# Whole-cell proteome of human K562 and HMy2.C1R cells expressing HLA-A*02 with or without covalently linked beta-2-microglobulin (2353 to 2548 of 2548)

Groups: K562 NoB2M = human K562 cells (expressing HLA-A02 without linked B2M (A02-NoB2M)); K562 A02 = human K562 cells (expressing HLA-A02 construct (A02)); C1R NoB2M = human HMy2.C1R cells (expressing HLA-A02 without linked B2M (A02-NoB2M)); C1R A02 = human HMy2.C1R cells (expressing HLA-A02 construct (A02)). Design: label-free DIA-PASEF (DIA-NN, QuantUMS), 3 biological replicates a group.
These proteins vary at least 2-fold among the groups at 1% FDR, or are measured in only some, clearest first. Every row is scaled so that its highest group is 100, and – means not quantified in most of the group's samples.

| Gene | K562 NoB2M | K562 A02 | C1R NoB2M | C1R A02 |
| --- | --- | --- | --- | --- |
| KCT2 | 100 | 57 | 48 | 52 |
| ACSS1 | – | – | 100 | 66 |
| RCE1 | 100 | 72 | 49 | 58 |
| PABIR1 | 100 | 81 | 48 | 59 |
| GTF2A1 | 100 | 96 | 48 | 60 |
| TMCO6 | 43 | 78 | 100 | 68 |
| XAF1 | – | – | 46 | 100 |
| PEG10 | – | – | 63 | 100 |
| CD59 | 100 | 50 | 56 | 54 |
| SASH3 | – | – | 100 | 76 |
| HEXA | 76 | 100 | 49 | 52 |
| OGDHL | – | – | 100 | 64 |
| SLC27A2 | 60 | 100 | – | – |
| PPM1H | 65 | 100 | – | – |
| TNFRSF4 | – | – | 100 | 57 |
| REX1BD | 48 | 53 | 100 | 86 |
| BCAM | 48 | 100 | – | – |
| NFKBIL1 | – | – | 100 | 48 |
| EBI3 | – | – | 100 | 63 |
| TMEM263 | 80 | 100 | 49 | 49 |
| PACS2 | 48 | 65 | 100 | 80 |
| CHCHD4 | 100 | 90 | 54 | 49 |
| IFIT2 | – | – | 100 | 68 |
| HLA-DPA1 | – | – | 100 | 68 |
| ANK1 | 100 | 68 | – | – |
| MX1 | – | – | 67 | 100 |
| PALM2AKAP2 | – | – | 100 | 67 |
| POM121 | 95 | 100 | 50 | 91 |
| TSR2 | 49 | 65 | 100 | 88 |
| HLA-DPB1 | – | – | 100 | 66 |
| FCER2 | – | – | 100 | 65 |
| FADS2 | – | – | 69 | 100 |
| RHAG | 100 | 54 | – | – |
| ENTPD1 | – | 70 | 87 | 100 |
| HLA-DQB1 | – | – | 100 | 67 |
| MAGEA9 | 65 | 100 | – | – |
| PTK7 | 66 | 100 | – | – |
| NCF2 | – | – | 100 | 71 |
| CD74 | – | – | 100 | 69 |
| OCIAD2 | – | – | 69 | 100 |
| BIN1 | – | – | 100 | 70 |
| DDAH2 | 65 | 100 | – | – |
| JSRP1 | – | – | 100 | 72 |
| CD22 | – | – | 100 | 71 |
| TIFA | – | – | 100 | 83 |
| LY75 | – | – | 100 | 73 |
| CR2 | – | – | 100 | 68 |
| CGN | – | – | 100 | 73 |
| IFIT1 | – | – | 74 | 100 |
| PAGE5 | 64 | 100 | – | – |
| LPXN | – | – | 100 | 84 |
| HIC2 | 100 | 81 | – | – |
| GATM | – | – | 100 | 75 |
| LAT2 | – | – | 73 | 100 |
| MGST1 | 100 | 68 | – | – |
| CD70 | – | – | 100 | 73 |
| MEST | – | – | 100 | 69 |
| TJP1 | 100 | 75 | – | – |
| HERC5 | – | – | 74 | 100 |
| GPX1 | – | – | 100 | 73 |
| SERPINB6 | 85 | 100 | – | – |
| CD48 | – | – | 100 | 72 |
| CKB | 87 | 100 | – | – |
| DDAH1 | – | – | 100 | 73 |
| CPVL | 100 | 74 | – | – |
| CA8 | 100 | 71 | – | – |
| QNG1 | 74 | 100 | – | – |
| BLK | – | – | 100 | 76 |
| FAS | – | – | 100 | 77 |
| IRAK2 | – | – | 100 | 87 |
| ISYNA1 | 76 | 100 | – | – |
| MAGEC1 | 100 | 78 | – | – |
| CMBL | 77 | 100 | – | – |
| KCTD12 | – | – | 70 | 100 |
| HLA-DRA | – | – | 100 | 78 |
| CKAP4 | – | – | 100 | 79 |
| FAM83H | 100 | 68 | – | – |
| LENG9 | – | – | 100 | 78 |
| LIPA | – | – | 77 | 100 |
| CRPPA | 78 | 100 | – | – |
| PM20D2 | – | – | 100 | 90 |
| TRAF3IP3 | – | – | 100 | 80 |
| COLGALT2 | 100 | 77 | – | – |
| ENPP4 | – | – | 100 | 77 |
| MZB1 | – | – | 100 | 80 |
| GALNT5 | 100 | 78 | – | – |
| RASSF2 | – | – | 100 | 80 |
| ITGAL | – | – | 100 | 81 |
| IL3RA | – | – | 100 | 79 |
| NECTIN2 | 71 | 100 | – | – |
| RUNX3 | – | – | 100 | 81 |
| DENND2D | – | – | 100 | 82 |
| REEP6 | 90 | 100 | – | – |
| BASP1 | – | – | 100 | 80 |
| GNG12 | 76 | 100 | – | – |
| FGD2 | – | – | 100 | 81 |
| NCF4 | – | – | 100 | 78 |
| NAPRT | 83 | 100 | – | – |
| NOSTRIN | 81 | 100 | – | – |
| RASGRP4 | 74 | 100 | – | – |
| PKP3 | 100 | 92 | – | – |
| CRYBG1 | – | – | 100 | 83 |
| PLEK | – | – | 100 | 92 |
| BLNK | – | – | 100 | 83 |
| SLFN5 | – | – | 100 | 82 |
| SATB2 | 100 | 78 | – | – |
| PARVG | – | – | 100 | 73 |
| EXOC3L2 | 100 | 79 | – | – |
| SORT1 | 100 | 76 | – | – |
| TTC39C | – | – | 100 | 85 |
| LMCD1 | – | – | 81 | 100 |
| MICAL2 | 100 | 84 | – | – |
| CAVIN1 | 85 | 100 | – | – |
| ANKMY2 | 100 | 84 | – | – |
| NCF1 | – | – | 86 | 100 |
| NINJ2 | – | – | 100 | 76 |
| PCTP | 83 | 100 | – | – |
| IRF4 | – | – | 85 | 100 |
| ICAM3 | – | – | 100 | 84 |
| NDRG2 | 100 | 95 | – | – |
| OCC1 | – | – | 85 | 100 |
| BDH1 | – | – | 100 | 87 |
| ERAP2 | – | – | 100 | 86 |
| ARRB1 | 83 | 100 | – | – |
| CT45A10 | 76 | 100 | – | – |
| STK33 | – | – | 81 | 100 |
| SNX9 | 85 | 100 | – | – |
| FYB1 | 86 | 100 | – | – |
| GZMK | – | – | 86 | 100 |
| MYO5A | – | – | 87 | 100 |
| IRF5 | – | – | 100 | 87 |
| MYG1 | – | – | 100 | 83 |
| MAGEB1 | 85 | 100 | – | – |
| SLC25A21 | 91 | 100 | – | – |
| FAM83A | 86 | 100 | – | – |
| CLMN | – | – | 87 | 100 |
| IRF8 | – | – | 100 | 89 |
| GAMT | 82 | 100 | – | – |
| JAK3 | – | – | 100 | 88 |
| GAGE12J/GAGE5/GAGE6/… | 77 | 100 | – | – |
| ABI3 | – | – | 100 | 86 |
| EMB | – | – | 100 | 88 |
| PRKCQ | 86 | 100 | – | – |
| MAGEB2 | 90 | 100 | – | – |
| MTAP | – | – | 100 | 91 |
| IVD | – | – | 100 | 90 |
| ACSL5 | – | – | 100 | 91 |
| RASAL3 | – | – | 100 | 91 |
| POU2F2 | – | – | 100 | 87 |
| MAGEC2 | 100 | 89 | – | – |
| SMIM1 | 90 | 100 | – | – |
| ECM1 | 100 | 90 | – | – |
| IL16 | – | – | 100 | 92 |
| SCRN1 | – | – | 100 | 92 |
| CTNND1 | 100 | 89 | – | – |
| MFGE8 | 100 | 87 | – | – |
| PPP1R14A | 100 | 91 | – | – |
| FN3K | 92 | 100 | – | – |
| APBB1IP | – | – | 93 | 100 |
| CTSL | 100 | 87 | – | – |
| CNN3 | – | – | 93 | 100 |
| SELENBP1 | 94 | 100 | – | – |
| HPDL | – | – | 94 | 100 |
| CAVIN2 | 93 | 100 | – | – |
| EPB41L1 | 100 | 92 | – | – |
| SORL1 | – | – | 95 | 100 |
| SLFN11 | – | – | 100 | 95 |
| HRC | 94 | 100 | – | – |
| TMT1A | 100 | 93 | – | – |
| CD79B | – | – | 100 | 95 |
| SHTN1 | 96 | 100 | – | – |
| ARHGAP6 | 95 | 100 | – | – |
| UCHL1 | – | – | 95 | 100 |
| GATA1 | 100 | 95 | – | – |
| SNCG | 100 | 96 | – | – |
| CKMT1A | 97 | 100 | – | – |
| WDFY4 | – | – | 97 | 100 |
| RBFOX2 | 98 | 100 | – | – |
| NFE2 | 98 | 100 | – | – |
| PAX5 | – | – | 98 | 100 |
| CLIC2 | 98 | 100 | – | – |
| KLHL9 | – | – | 98 | 100 |
| ARHGAP31 | – | – | 100 | 98 |
| PARP15 | – | – | 100 | 98 |
| MYL4 | 100 | 99 | – | – |
| SPR | 100 | 98 | – | – |
| ALDH3A2 | – | – | 100 | 100 |
| ITGB7 | – | – | 99 | 100 |
| OAS2 | – | – | 99 | 100 |
| PAWR | – | – | 99 | 100 |
| CAMK4 | – | – | 99 | 100 |
| PGM1 | – | – | 100 | 100 |
| ABR | – | – | 100 | 100 |
| PDLIM4 | 100 | 100 | – | – |
| FKBP11 | – | – | 100 | 100 |
| MS4A1 | – | – | 100 | 100 |